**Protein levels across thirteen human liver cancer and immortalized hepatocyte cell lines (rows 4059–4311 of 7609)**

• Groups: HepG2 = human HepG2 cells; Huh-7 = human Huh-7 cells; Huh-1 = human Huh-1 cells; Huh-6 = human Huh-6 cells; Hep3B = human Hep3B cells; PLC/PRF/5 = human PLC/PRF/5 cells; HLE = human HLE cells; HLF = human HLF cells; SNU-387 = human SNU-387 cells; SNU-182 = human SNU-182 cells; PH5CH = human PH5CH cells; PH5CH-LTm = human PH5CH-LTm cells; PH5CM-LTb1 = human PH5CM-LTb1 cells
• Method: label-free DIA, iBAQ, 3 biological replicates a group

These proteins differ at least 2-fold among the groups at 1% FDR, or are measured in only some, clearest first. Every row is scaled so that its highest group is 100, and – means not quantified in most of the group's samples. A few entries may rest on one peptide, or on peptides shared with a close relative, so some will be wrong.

symbol	accession	name	HepG2	Huh-7	Huh-1	Huh-6	Hep3B	PLC/PRF/5	HLE	HLF	SNU-387	SNU-182	PH5CH	PH5CH-LTm	PH5CM-LTb1
STX4	Q12846	Syntaxin-4	30	40	31	17	30	33	46	29	100	75	43	57	53
DDX18	Q9NVP1	ATP-dependent RNA helicase DDX18	98	58	93	77	33	100	55	53	31	64	54	55	70
YKT6	O15498	Synaptobrevin homolog YKT6	32	28	31	61	63	49	43	54	100	60	61	60	43
POLDIP3	Q9BY77	Polymerase delta-interacting protein 3	91	67	46	75	100	34	51	44	80	50	68	74	75
GOLGB1	Q14789	Golgin subfamily B member 1	57	66	55	58	49	68	36	34	100	65	42	36	34
LZTS3	O60299	Leucine zipper putative tumor suppressor 3	19	100	–	3	16	4	–	–	–	–	8	19	–
PAXX	Q9BUH6	Protein PAXX	34	100	37	97	76	63	35	38	73	31	57	61	72
CEP135	Q66GS9	Centrosomal protein of 135 kDa	–	6	–	20	12	12	100	97	17	24	26	30	29
UBE2E3	Q969T4	Ubiquitin-conjugating enzyme E2 E3	34	42	71	74	77	81	100	77	36	94	47	59	66
ABHD5	Q8WTS1	1-acylglycerol-3-phosphate O-acyltransferase ABHD5	27	94	74	44	10	43	100	29	28	–	31	18	32
UMPS	P11172	Uridine 5'-monophosphate synthase	77	61	78	68	85	53	34	35	41	100	54	50	63
ARFGEF3	Q5TH69	Brefeldin A-inhibited guanine nucleotide-exchange protein 3	20	40	23	35	68	100	12	11	35	64	18	19	24
NGRN	Q9NPE2	Neugrin	92	14	37	76	61	100	37	42	17	12	77	33	33
NDUFA4	O00483	Cytochrome c oxidase subunit NDUFA4	100	52	46	76	53	85	30	29	41	64	48	55	40
ALKBH1	Q13686	Nucleic acid dioxygenase ALKBH1	100	54	64	47	48	50	80	69	13	39	59	49	64
SASS6	Q6UVJ0	Spindle assembly abnormal protein 6 homolog	54	82	95	88	68	36	81	71	65	8	88	76	100
ARPC2	O15144	Actin-related protein 2/3 complex subunit 2	38	46	44	47	54	37	27	38	100	70	43	33	31
SLC25A33	Q9BSK2	Solute carrier family 25 member 33	58	18	30	54	74	57	39	37	22	54	51	100	95
VAMP7	P51809	Vesicle-associated membrane protein 7	33	49	79	49	38	98	68	73	82	100	54	63	63
ELP5	Q8TE02	Elongator complex protein 5	34	64	58	25	24	34	55	59	59	30	67	100	94
ADARB1	P78563	Double-stranded RNA-specific editase 1	48	33	–	16	34	–	–	–	12	100	79	47	70
RALY	Q9UKM9	RNA-binding protein Raly	100	71	48	54	60	29	51	50	83	49	48	49	52
RNF13	O43567	E3 ubiquitin-protein ligase RNF13	31	41	26	16	39	54	–	28	35	20	40	98	100
GMFB	P60983	Glia maturation factor beta	24	45	100	36	52	53	41	30	73	43	35	44	37
RP9	Q8TA86	Retinitis pigmentosa 9 protein	67	29	76	69	77	67	86	67	23	41	100	14	30
MITD1	Q8WV92	MIT domain-containing protein 1	30	41	72	33	13	100	40	38	35	34	66	86	91
MAPDA	Q6DHV7	N6-Methyl-AMP deaminase	56	12	100	24	54	76	41	52	50	81	33	19	26
SSR3	Q9UNL2	Translocon-associated protein subunit gamma	55	35	47	49	43	100	35	32	51	32	29	42	36
IRAK4	Q9NWZ3	Interleukin-1 receptor-associated kinase 4	14	21	24	20	41	100	33	36	60	26	15	17	12
CLCN3	P51790	H(+)/Cl(-) exchange transporter 3	31	47	16	15	10	40	100	86	49	–	51	13	23
MAPK8IP3	Q9UPT6	C-Jun-amino-terminal kinase-interacting protein 3	29	34	20	26	27	50	70	45	100	39	36	40	40
CLTC	Q00610	Clathrin heavy chain 1	55	57	61	33	58	100	60	66	92	60	46	49	51
SLC25A5	P05141	ADP/ATP translocase 2	51	49	59	50	31	73	41	42	58	100	48	57	67
UNG	P13051	Uracil-DNA glycosylase	100	63	50	62	32	31	68	49	27	27	56	73	86
ANKRD27	Q96NW4	Ankyrin repeat domain-containing protein 27	22	32	94	31	46	81	83	100	71	33	42	64	33
DNAJC9	Q8WXX5	DnaJ homolog subfamily C member 9	45	42	42	32	44	35	95	68	52	34	88	100	88
NPM3	O75607	Nucleoplasmin-3	67	40	82	43	42	72	100	67	17	32	48	25	33
HAUS6	Q7Z4H7	HAUS augmin-like complex subunit 6	39	76	24	80	88	25	59	54	54	65	87	95	100
HOGA1	Q86XE5	4-hydroxy-2-oxoglutarate aldolase, mitochondrial	57	–	–	5	7	50	100	9	–	–	11	7	–
VPS26C	O14972	Vacuolar protein sorting-associated protein 26C	–	26	23	48	7	16	11	64	100	53	56	54	61
PRUNE1	Q86TP1	Exopolyphosphatase PRUNE1	29	21	56	25	55	100	32	36	24	52	29	31	30
GREM1	O60565	Gremlin-1	–	–	–	–	–	–	–	–	17	100	74	84	49
SNX14	Q9Y5W7	Sorting nexin-14	40	51	43	46	64	90	76	58	100	88	39	30	18
HARS1	P12081	Histidine--tRNA ligase, cytoplasmic	45	30	59	30	40	46	77	52	59	74	70	91	100
BEND3	Q5T5X7	BEN domain-containing protein 3	93	100	80	60	75	54	33	28	10	20	42	35	29
SH3GLB2	Q9NR46	Endophilin-B2	33	33	53	64	31	56	53	58	100	38	64	57	56
VLDLR	P98155	Very low-density lipoprotein receptor	5	6	26	3	5	–	65	26	–	100	15	2	24
TFPI2	P48307	Tissue factor pathway inhibitor 2	–	–	–	–	–	–	19	13	–	100	19	32	7
LRCH4	O75427	Leucine-rich repeat and calponin homology domain-containing protein 4	48	88	4	59	68	61	19	41	50	100	57	47	25
PMS2P11	Q13670	Putative postmeiotic segregation increased 2-like protein 11	21	20	29	23	42	31	27	25	100	23	49	71	71
SLC12A4	Q9UP95	Solute carrier family 12 member 4	86	100	23	74	21	34	40	73	51	53	36	35	52
CCDC88A	Q3V6T2	Girdin	53	95	57	15	40	56	97	90	100	64	77	63	35
DYNC1H1	Q14204	Cytoplasmic dynein 1 heavy chain 1	67	81	76	39	62	85	56	56	100	78	63	72	76
TAF3	Q5VWG9	Transcription initiation factor TFIID subunit 3	66	100	60	52	30	38	45	29	26	–	7	–	6
GID4	Q8IVV7	Glucose-induced degradation protein 4 homolog	16	9	15	34	7	20	20	54	–	100	–	–	–
PYCR3	Q53H96	Pyrroline-5-carboxylate reductase 3	24	68	83	65	60	35	100	65	33	74	69	73	52
DOP1B	Q9Y3R5	Protein DOP1B	9	15	12	45	84	100	6	11	35	7	15	3	4
NT5C	Q8TCD5	5'(3')-deoxyribonucleotidase, cytosolic type	75	67	76	79	46	100	6	90	61	34	46	7	4
RTCA	O00442	RNA 3'-terminal phosphate cyclase	69	58	96	76	75	79	83	81	87	100	36	37	35
BCS1L	Q9Y276	Mitochondrial chaperone BCS1	89	42	93	56	46	19	61	100	46	42	48	38	40
MVB12A	Q96EY5	Multivesicular body subunit 12A	17	32	20	32	42	24	61	68	81	100	48	48	41
YIPF6	Q96EC8	Protein YIPF6	43	50	48	28	32	100	31	36	79	81	30	33	34
FUCA2	Q9BTY2	Plasma alpha-L-fucosidase	31	21	9	25	30	100	4	10	18	31	4	4	5
GSTA4	O15217	Glutathione S-transferase A4	18	5	100	3	2	18	3	18	–	9	–	–	5
TMEM184C	Q9NVA4	Transmembrane protein 184C	17	–	32	–	–	32	35	40	49	45	28	87	100
RPL7L1	Q6DKI1	Ribosomal protein uL30-like	100	38	68	63	41	53	84	80	31	39	53	43	56
YOD1	Q5VVQ6	Ubiquitin thioesterase OTU1	25	79	59	12	100	42	2	15	7	73	14	6	27
RPS27A	P62979	Ubiquitin-ribosomal protein eS31 fusion protein	71	22	64	70	25	100	61	67	8	48	25	8	12
TTC19	Q6DKK2	Tetratricopeptide repeat protein 19, mitochondrial	69	16	35	100	27	37	43	92	33	6	29	13	26
FAM98A	Q8NCA5	Protein FAM98A	62	60	80	85	44	92	56	57	47	100	45	34	38
RBM34	P42696	RNA-binding protein 34	54	49	88	81	73	99	81	86	30	100	76	86	98
FADS1	O60427	Acyl-CoA (8-3)-desaturase	32	47	100	34	50	81	50	71	18	43	66	59	100
SAMD4A	Q9UPU9	Protein Smaug homolog 1	12	34	42	44	22	27	49	43	52	100	62	51	33
LENG8	Q96PV6	Leukocyte receptor cluster member 8	100	83	95	55	80	65	90	85	45	63	72	22	19
HSPB8	Q9UJY1	Heat shock protein beta-8	–	100	46	69	56	22	51	78	54	42	41	13	21
ORM1	P02763	Alpha-1-acid glycoprotein 1	100	9	28	27	10	11	5	8	–	4	–	–	–
MLH1	P40692	DNA mismatch repair protein Mlh1	56	41	56	59	56	47	96	100	30	64	57	61	55
KIF1C	O43896	Kinesin-like protein KIF1C	73	88	84	100	72	46	53	61	40	22	73	53	61
UQCC3	Q6UW78	Ubiquinol-cytochrome-c reductase complex assembly factor 3	53	65	100	62	69	50	70	59	9	53	81	56	70
POGK	Q9P215	Pogo transposable element with KRAB domain	24	43	50	31	100	31	8	26	5	6	72	63	70
ATG9A	Q7Z3C6	Autophagy-related protein 9A	59	20	42	18	40	44	21	46	100	23	31	39	40
DVL1	O14640	Segment polarity protein dishevelled homolog DVL-1	55	13	15	47	41	43	62	57	100	33	43	25	37
MEX3A	A1L020	RNA-binding protein MEX3A	–	88	–	–	100	–	–	–	–	33	35	37	18
GTF3C5	Q9Y5Q8	General transcription factor 3C polypeptide 5	85	91	83	100	58	52	57	55	34	53	55	49	47
ELOB	Q15370	Elongin-B	26	44	29	30	47	35	62	41	72	55	76	100	81
RNH1	P13489	Ribonuclease inhibitor	48	35	75	40	50	63	96	85	100	54	53	74	63
EPHA5	P54756	Ephrin type-A receptor 5	28	89	25	35	42	25	100	69	76	74	50	67	84
BOK	Q9UMX3	Bcl-2-related ovarian killer protein	100	11	–	7	13	–	16	9	16	40	8	–	–
GIT1	Q9Y2X7	ARF GTPase-activating protein GIT1	46	52	43	36	35	88	93	97	100	71	56	66	70
CPNE1	Q99829	Copine-1	71	74	49	62	40	57	36	100	72	48	19	16	18
ZNF595	Q8IYB9	Zinc finger protein 595	–	18	–	18	14	9	100	28	–	–	8	–	–
CLGN	O14967	Calmegin	100	100	44	–	67	35	6	21	12	25	27	20	14
GCSH	P23434	Glycine cleavage system H protein, mitochondrial	54	100	49	20	70	20	36	19	24	36	48	73	77
DHX33	Q9H6R0	ATP-dependent RNA helicase DHX33	71	37	100	59	22	30	81	42	24	37	49	56	47
DNAJB11	Q9UBS4	DnaJ homolog subfamily B member 11	88	100	52	80	88	99	37	42	62	87	52	44	48
RPP40	O75818	Ribonuclease P protein subunit p40	70	25	100	56	36	46	81	75	22	35	42	36	33
MRPL16	Q9NX20	Large ribosomal subunit protein uL16m	100	57	88	71	57	59	68	64	57	61	53	33	38
PPP5C	P53041	Serine/threonine-protein phosphatase 5	51	80	56	34	80	83	100	98	57	91	62	60	56
ZNF732	B4DXR9	Zinc finger protein 732	17	–	–	33	100	13	–	–	–	–	34	–	61
AGTRAP	Q6RW13	Type-1 angiotensin II receptor-associated protein	50	28	39	75	33	100	56	56	62	90	46	51	41
TRMT1	Q9NXH9	tRNA (guanine(26)-N(2))-dimethyltransferase	86	61	70	43	76	64	66	63	35	100	56	82	97
ATP11C	Q8NB49	Phospholipid-transporting ATPase IG	66	–	100	–	36	16	51	40	62	99	72	77	82
TANC2	Q9HCD6	Protein TANC2	–	–	–	–	–	17	90	33	100	58	46	31	4
PRKAG2	Q9UGJ0	5'-AMP-activated protein kinase subunit gamma-2	–	–	–	–	–	84	88	100	22	47	17	29	8
CLPP	Q16740	ATP-dependent Clp protease proteolytic subunit, mitochondrial	52	50	61	48	100	42	46	47	87	36	44	32	37
ZNF813	Q6ZN06	Zinc finger protein 813	32	49	82	100	37	19	25	22	–	28	16	20	24
PHAF1	Q9BSU1	Phagosome assembly factor 1	100	16	44	18	30	38	12	21	61	64	40	56	47
FBXL19	Q6PCT2	F-box/LRR-repeat protein 19	–	–	–	–	23	12	23	18	13	62	55	100	87
DCTN2	Q13561	Dynactin subunit 2	18	39	30	22	40	22	84	40	100	38	58	60	58
HDHD2	Q9H0R4	Haloacid dehalogenase-like hydrolase domain-containing protein 2	100	52	67	99	69	41	39	39	30	87	42	25	22
ZNF609	O15014	Zinc finger protein 609	33	27	45	47	100	52	55	67	15	45	76	79	55
CDCA3	Q99618	Cell division cycle-associated protein 3	14	68	67	91	50	34	71	53	20	10	74	100	88
HERC4	Q5GLZ8	Probable E3 ubiquitin-protein ligase HERC4	80	35	100	68	64	80	57	81	22	58	47	10	10
CSK	P41240	Tyrosine-protein kinase CSK	58	67	96	52	100	67	42	46	41	41	62	66	55
MBNL3	Q9NUK0	Muscleblind-like protein 3	100	18	24	57	43	–	–	–	–	–	–	–	–
ZNF346	Q9UL40	Zinc finger protein 346	47	34	34	55	31	17	80	61	30	100	46	58	70
RAB11B	Q15907	Ras-related protein Rab-11B	34	99	27	29	68	42	68	53	99	66	82	100	81
CASP3	P42574	Caspase-3	100	40	38	40	30	30	60	70	26	19	31	38	40
UBFD1	O14562	Ubiquitin domain-containing protein UBFD1	100	33	20	30	33	22	32	35	41	24	36	29	33
CCDC50	Q8IVM0	Coiled-coil domain-containing protein 50	29	68	50	39	100	61	58	65	60	92	51	79	72
PDE6D	O43924	Retinal rod rhodopsin-sensitive cGMP 3',5'-cyclic phosphodiesterase subunit delta	36	67	32	25	67	61	56	100	98	86	98	66	67
HMGA1	P17096	High mobility group protein HMG-I/HMG-Y	64	16	76	39	39	76	83	100	67	47	92	81	71
RSL24D1	Q9UHA3	Probable ribosome biogenesis protein RLP24	80	39	78	54	55	71	100	65	29	22	52	37	49
RNASEH2A	O75792	Ribonuclease H2 subunit A	43	66	54	73	31	70	100	85	91	77	72	77	68
ULK1	O75385	Serine/threonine-protein kinase ULK1	9	67	41	18	50	44	50	47	43	54	59	100	91
POLD4	Q9HCU8	DNA polymerase delta subunit 4	–	37	19	–	29	33	43	40	100	21	–	9	12
GIGYF1	O75420	GRB10-interacting GYF protein 1	52	100	82	37	19	55	29	34	69	46	51	13	–
SCP2	P22307	Sterol carrier protein 2	44	61	52	54	63	91	39	35	100	43	59	69	64
TFAP2A	P05549	Transcription factor AP-2-alpha	–	–	–	–	–	11	17	15	–	13	83	100	80
MAP2K6	P52564	Dual specificity mitogen-activated protein kinase kinase 6	78	49	81	46	57	71	68	100	17	57	38	48	35
ST3GAL5	Q9UNP4	Lactosylceramide alpha-2,3-sialyltransferase	–	–	–	–	5	10	17	24	–	100	10	–	–
ARPP19	P56211	cAMP-regulated phosphoprotein 19	61	56	69	100	49	74	49	65	14	63	50	14	16
DSG2	Q14126	Desmoglein-2	100	45	35	96	85	4	81	5	71	76	42	29	20
NHSL3	Q9P206	NHS-like protein 3	21	49	100	66	72	53	37	12	44	43	34	21	32
CHTF8	P0CG13	Chromosome transmission fidelity protein 8 homolog	24	85	100	61	21	66	49	97	–	–	50	14	17
RRAGC	Q9HB90	Ras-related GTP-binding protein C	31	33	45	99	38	80	76	100	88	59	54	60	70
EMC9	Q9Y3B6	ER membrane protein complex subunit 9	28	–	17	–	39	52	80	58	100	18	33	33	44
ZFC3H1	O60293	Zinc finger C3H1 domain-containing protein	23	51	32	73	19	77	100	68	54	68	65	85	74
MRTO4	Q9UKD2	mRNA turnover protein 4 homolog	74	54	75	91	46	82	100	100	40	46	64	69	76
HTRA2	O43464	Serine protease HTRA2, mitochondrial	100	17	41	70	57	66	56	39	48	77	27	18	25
RTN2	O75298	Reticulon-2	15	–	–	–	–	100	–	5	–	–	–	–	–
HNRNPLL	Q8WVV9	Heterogeneous nuclear ribonucleoprotein L-like	100	55	29	57	63	51	51	54	49	93	50	33	32
DARS1	P14868	Aspartate--tRNA ligase, cytoplasmic	100	82	68	81	92	98	74	71	92	87	41	45	46
MAFF	Q9ULX9	Transcription factor MafF	32	49	23	49	40	40	49	38	32	36	91	100	84
NDUFB9	Q9Y6M9	NADH dehydrogenase [ubiquinone] 1 beta subcomplex subunit 9	100	34	55	43	34	49	35	30	54	34	44	42	39
PEX1	O43933	Peroxisomal ATPase PEX1	10	21	11	25	37	100	16	17	20	35	20	24	21
TJP1	Q07157	Tight junction protein 1	45	39	62	61	60	45	49	46	84	61	98	78	100
RALGAPB	Q86X10	Ral GTPase-activating protein subunit beta	100	38	29	46	61	57	51	46	44	83	36	21	19
SUCLA2	Q9P2R7	Succinate--CoA ligase [ADP-forming] subunit beta, mitochondrial	83	44	36	39	31	92	42	28	71	80	69	90	100
RAB3GAP1	Q15042	Rab3 GTPase-activating protein catalytic subunit	12	18	9	10	22	20	8	11	100	27	16	17	29
TAF10	Q12962	Transcription initiation factor TFIID subunit 10	54	62	100	82	74	76	49	83	25	37	63	17	24
YAF2	Q8IY57	YY1-associated factor 2	33	23	39	37	27	100	24	27	18	7	28	33	36
SPCS2	Q15005	Signal peptidase complex subunit 2	76	71	50	59	57	100	68	60	75	31	43	36	36
TMA7	Q9Y2S6	Translation machinery-associated protein 7	56	100	81	83	34	78	44	33	13	32	42	22	22
LRRC59	Q96AG4	Leucine-rich repeat-containing protein 59	62	42	60	46	35	49	41	32	100	38	45	48	50
NADK	O95544	NAD kinase	75	36	42	100	64	48	41	43	31	51	25	29	22
PCBD2	Q9H0N5	Pterin-4-alpha-carbinolamine dehydratase 2	77	10	48	37	38	25	24	21	100	25	24	16	24
THOC6	Q86W42	THO complex subunit 6	67	56	100	44	64	50	69	70	59	28	46	52	38
EXOSC2	Q13868	Exosome complex component RRP4	80	68	100	70	79	39	86	69	26	74	78	62	73
C6orf47	O95873	Uncharacterized protein C6orf47	14	71	38	16	51	100	44	93	94	30	67	48	39
PDE3B	Q13370	cGMP-inhibited 3',5'-cyclic phosphodiesterase 3B	39	100	72	11	82	24	21	11	57	11	22	–	–
SPEG	Q15772	Striated muscle preferentially expressed protein kinase	–	–	–	13	–	–	–	–	100	17	7	5	3
BMP1	P13497	Bone morphogenetic protein 1	14	11	–	12	15	–	12	5	100	40	15	9	20
ALG9	Q9H6U8	Alpha-1,2-mannosyltransferase ALG9	63	30	53	50	12	100	24	35	40	32	36	31	28
NELFA	Q9H3P2	Negative elongation factor A	83	100	59	68	93	53	71	67	31	56	80	85	89
PLCD1	P51178	1-phosphatidylinositol 4,5-bisphosphate phosphodiesterase delta-1	100	90	30	77	6	82	10	20	45	24	10	12	15
APRT	P07741	Adenine phosphoribosyltransferase	100	78	85	39	68	44	46	60	44	77	37	43	46
TUT1	Q9H6E5	Speckle targeted PIP5K1A-regulated poly(A) polymerase	54	43	38	56	74	31	91	69	14	26	99	100	77
CHCHD6	Q9BRQ6	MICOS complex subunit MIC25	100	53	60	40	65	41	32	30	56	86	34	32	30
TMEM63A	O94886	Mechanosensitive cation channel TMEM63A	16	48	13	12	34	12	9	11	100	16	39	6	6
STARD4	Q96DR4	StAR-related lipid transfer protein 4	19	100	24	22	26	10	54	42	48	47	23	–	–
PUF60	Q9UHX1	Poly(U)-binding-splicing factor PUF60	52	63	54	50	67	42	47	47	38	50	83	99	100
ALG3	Q92685	Dol-P-Man:Man(5)GlcNAc(2)-PP-Dol alpha-1,3-mannosyltransferase	26	29	53	30	22	100	11	16	39	17	27	17	21
COX15	Q7KZN9	Heme A synthase COX15	50	29	17	75	73	100	66	66	–	48	87	22	48
ZHX3	Q9H4I2	Zinc fingers and homeoboxes protein 3	38	55	79	20	54	32	97	73	38	63	81	100	94
GOLGA7	Q7Z5G4	Golgin subfamily A member 7	42	100	46	20	58	39	48	34	44	74	56	59	57
PCSK9	Q8NBP7	Proprotein convertase subtilisin/kexin type 9	12	15	19	–	4	100	–	–	–	–	5	–	–
MED18	Q9BUE0	Mediator of RNA polymerase II transcription subunit 18	64	33	44	100	62	54	86	86	18	44	34	48	17
SHOC2	Q9UQ13	Leucine-rich repeat protein SHOC-2	34	43	49	35	46	69	99	86	94	70	93	99	100
INF2	Q27J81	Inverted formin-2	22	28	44	28	55	43	13	31	100	68	53	28	36
IER3IP1	Q9Y5U9	Immediate early response 3-interacting protein 1	74	54	56	55	41	100	54	58	62	85	35	14	11
NECAP2	Q9NVZ3	Adaptin ear-binding coat-associated protein 2	40	46	32	53	50	36	59	50	94	72	82	89	100
SGCB	Q16585	Beta-sarcoglycan	–	16	–	6	–	–	80	100	20	29	9	–	–
UTP15	Q8TED0	U3 small nucleolar RNA-associated protein 15 homolog	100	51	72	77	46	91	91	76	22	58	43	32	53
APTX	Q7Z2E3	Aprataxin	100	41	60	94	34	70	31	33	63	62	36	33	13
UTP3	Q9NQZ2	Something about silencing protein 10	100	39	66	46	69	58	47	58	22	52	36	63	63
SESN2	P58004	Sestrin-2	30	36	25	100	71	21	17	14	13	19	13	24	24
GALNS	P34059	N-acetylgalactosamine-6-sulfatase	60	100	74	81	13	47	31	53	71	47	83	79	43
RFLNB	Q8N5W9	Refilin-B	12	–	–	–	–	–	15	40	–	55	68	100	93
LDHD	Q86WU2	Probable D-lactate dehydrogenase, mitochondrial	100	–	68	47	–	–	–	4	–	–	–	–	–
DDX49	Q9Y6V7	Probable ATP-dependent RNA helicase DDX49	85	50	76	53	44	100	44	51	27	47	48	51	52
RFC5	P40937	Replication factor C subunit 5	61	52	80	64	94	64	86	97	38	50	92	92	100
KDM8	Q8N371	Bifunctional peptidase and arginyl-hydroxylase JMJD5	89	51	46	100	50	50	28	33	13	47	35	–	–
BBX	Q8WY36	HMG box transcription factor BBX	11	11	30	–	11	13	49	49	55	45	100	83	97
KIF3B	O15066	Kinesin-like protein KIF3B	42	36	52	28	33	72	84	100	53	72	73	78	70
INHBE	P58166	Inhibin beta E chain	25	14	–	–	100	–	–	–	–	–	–	–	–
PPP1R7	Q15435	Protein phosphatase 1 regulatory subunit 7	56	48	33	37	48	38	33	44	100	41	49	57	57
RINT1	Q6NUQ1	RAD50-interacting protein 1	77	98	79	70	38	53	82	72	73	100	40	29	23
HAAO	P46952	3-hydroxyanthranilate 3,4-dioxygenase	100	39	42	63	35	–	–	–	–	–	–	–	–
STK11	Q15831	Serine/threonine-protein kinase STK11	49	94	71	11	100	8	85	35	90	56	28	64	18
DPH2	Q9BQC3	2-(3-amino-3-carboxypropyl)histidine synthase subunit 2	34	35	100	59	22	23	48	36	40	22	41	51	45
VSIG10L	Q86VR7	V-set and immunoglobulin domain-containing protein 10-like	12	–	100	–	–	48	–	–	–	–	–	–	–
COG1	Q8WTW3	Conserved oligomeric Golgi complex subunit 1	100	61	45	45	36	99	35	42	91	78	54	36	40
UPF3B	Q9BZI7	Regulator of nonsense transcripts 3B	34	41	44	62	52	55	77	70	71	61	72	94	100
WASF2	Q9Y6W5	Actin-binding protein WASF2	26	29	78	31	23	35	42	35	100	20	33	33	29
PPP2R2A	P63151	Serine/threonine-protein phosphatase 2A 55 kDa regulatory subunit B alpha isoform	47	100	42	49	71	57	75	48	40	27	29	31	33
PSMD6	Q15008	26S proteasome non-ATPase regulatory subunit 6	71	74	72	100	74	84	83	72	59	88	48	41	43
BICD1	Q96G01	Protein bicaudal D homolog 1	26	43	32	64	39	26	74	63	100	62	72	53	52
SLC2A2	P11168	Solute carrier family 2, facilitated glucose transporter member 2	97	–	36	–	6	100	–	–	–	–	–	–	–
ABCB10	Q9NRK6	ATP-binding cassette sub-family B member 10, mitochondrial	68	58	100	52	99	59	33	59	23	24	35	61	65
LRIF1	Q5T3J3	Ligand-dependent nuclear receptor-interacting factor 1	100	26	70	73	48	24	19	29	22	60	28	15	23
NDUFB7	P17568	NADH dehydrogenase [ubiquinone] 1 beta subcomplex subunit 7	100	26	54	41	20	53	34	32	23	19	20	22	17
PDSS2	Q86YH6	All trans-polyprenyl-diphosphate synthase PDSS2	82	88	42	34	93	100	43	36	40	9	28	18	6
VPS26B	Q4G0F5	Vacuolar protein sorting-associated protein 26B	56	64	81	52	39	65	77	80	57	100	42	31	37
NTMT1	Q9BV86	N-terminal Xaa-Pro-Lys N-methyltransferase 1	57	51	62	94	81	46	72	65	25	77	66	100	71
LGR4	Q9BXB1	Leucine-rich repeat-containing G-protein coupled receptor 4	19	100	27	9	23	26	19	56	–	10	13	13	12
RNF214	Q8ND24	RING finger protein 214	44	36	45	55	44	58	100	77	45	49	26	24	26
SNX29	Q8TEQ0	Sorting nexin-29	14	–	–	6	10	–	17	25	21	100	44	23	20
PPIL3	Q9H2H8	Peptidyl-prolyl cis-trans isomerase-like 3	91	52	42	55	79	37	49	58	100	64	66	72	80
ANKS3	Q6ZW76	Ankyrin repeat and SAM domain-containing protein 3	–	35	27	–	14	28	100	96	8	–	45	62	76
LDB1	Q86U70	LIM domain-binding protein 1	19	49	41	100	38	18	64	57	53	86	36	47	47
KDSR	Q06136	3-ketodihydrosphingosine reductase	50	5	5	21	9	21	13	22	59	43	48	100	64
PAK4	O96013	Serine/threonine-protein kinase PAK 4	47	100	32	40	89	74	81	76	72	98	90	70	43
ANKS4B	Q8N8V4	Ankyrin repeat and SAM domain-containing protein 4B	11	32	100	16	10	78	–	–	–	–	–	–	–
NFKB1	P19838	Nuclear factor NF-kappa-B p105 subunit	61	74	41	39	100	57	47	45	42	26	64	47	42
AARS2	Q5JTZ9	Alanine--tRNA ligase, mitochondrial	100	56	67	37	87	61	63	67	65	75	54	62	64
EXOSC4	Q9NPD3	Exosome complex component RRP41	65	64	77	53	61	37	67	51	29	56	70	90	100
NAA10	P41227	N-alpha-acetyltransferase 10	40	47	65	42	48	74	100	99	41	70	78	70	81
GTF2A1	P52655	Transcription initiation factor IIA subunit 1	29	50	31	28	46	17	60	48	47	41	100	81	80
TXNDC15	Q96J42	Thioredoxin domain-containing protein 15	59	26	37	56	25	62	64	60	100	53	40	8	17
VAMP3	Q15836	Vesicle-associated membrane protein 3	21	25	25	27	17	37	48	26	100	25	35	36	25
PMPCB	O75439	Mitochondrial-processing peptidase subunit beta	100	68	59	80	75	51	39	38	43	66	56	68	67
SUN2	Q9UH99	SUN domain-containing protein 2	100	25	24	30	53	25	27	49	92	17	42	13	8
IBA57	Q5T440	Iron-sulfur cluster assembly factor IBA57, mitochondrial	100	26	57	43	50	46	37	49	46	43	45	45	52
GLOD4	Q9HC38	Glyoxalase domain-containing protein 4	81	60	67	51	81	59	59	51	56	34	67	90	100
Q8IZM0	Q8IZM0	Putative CNGA1-overlapping antisense gene protein	44	80	25	100	36	–	–	–	–	69	13	–	–
CDC34	P49427	Ubiquitin-conjugating enzyme E2 R1	52	100	72	55	96	42	56	46	28	62	41	44	48
HCCS	P53701	Holocytochrome c-type synthase	39	98	36	54	36	100	69	56	49	49	62	69	83
GFPT2	O94808	Glutamine--fructose-6-phosphate aminotransferase [isomerizing] 2	51	73	48	46	46	82	52	52	100	56	65	30	21
OGG1	O15527	N-glycosylase/DNA lyase	15	–	100	9	2	1	4	17	2	–	9	–	2
SLC19A2	O60779	Thiamine transporter 1	46	100	48	30	95	18	34	12	–	–	–	29	35
PNO1	Q9NRX1	RNA-binding protein PNO1	98	52	62	76	36	47	81	100	32	71	76	79	79
TSC22D1	Q15714	TSC22 domain family protein 1	10	12	10	15	10	10	100	19	59	36	51	58	47
CA13	Q8N1Q1	Carbonic anhydrase 13	100	–	–	25	–	–	25	48	21	–	72	63	63
LTN1	O94822	E3 ubiquitin-protein ligase listerin	39	33	50	37	56	100	47	50	21	55	49	23	28
TRMT6	Q9UJA5	tRNA (adenine(58)-N(1))-methyltransferase non-catalytic subunit TRM6	62	61	58	100	34	38	71	64	26	41	57	55	52
TIMM50	Q3ZCQ8	Mitochondrial import inner membrane translocase subunit TIM50	63	58	100	47	70	64	61	57	34	62	39	53	40
ITGA9	Q13797	Integrin alpha-9	6	9	10	100	8	16	11	12	10	–	9	2	–
BCKDHA	P12694	2-oxoisovalerate dehydrogenase subunit alpha, mitochondrial	84	87	76	49	70	100	45	51	100	79	39	41	34
TPT1	P13693	Translationally-controlled tumor protein	41	78	52	70	29	51	55	50	86	51	94	82	100
NPRL3	Q12980	GATOR1 complex protein NPRL3	30	23	39	23	21	20	82	100	8	–	37	48	41
TULP3	O75386	Tubby-related protein 3	14	17	27	26	32	28	100	90	25	7	27	16	14
MTX2	O75431	Metaxin-2	96	50	81	100	67	76	36	32	49	88	33	36	35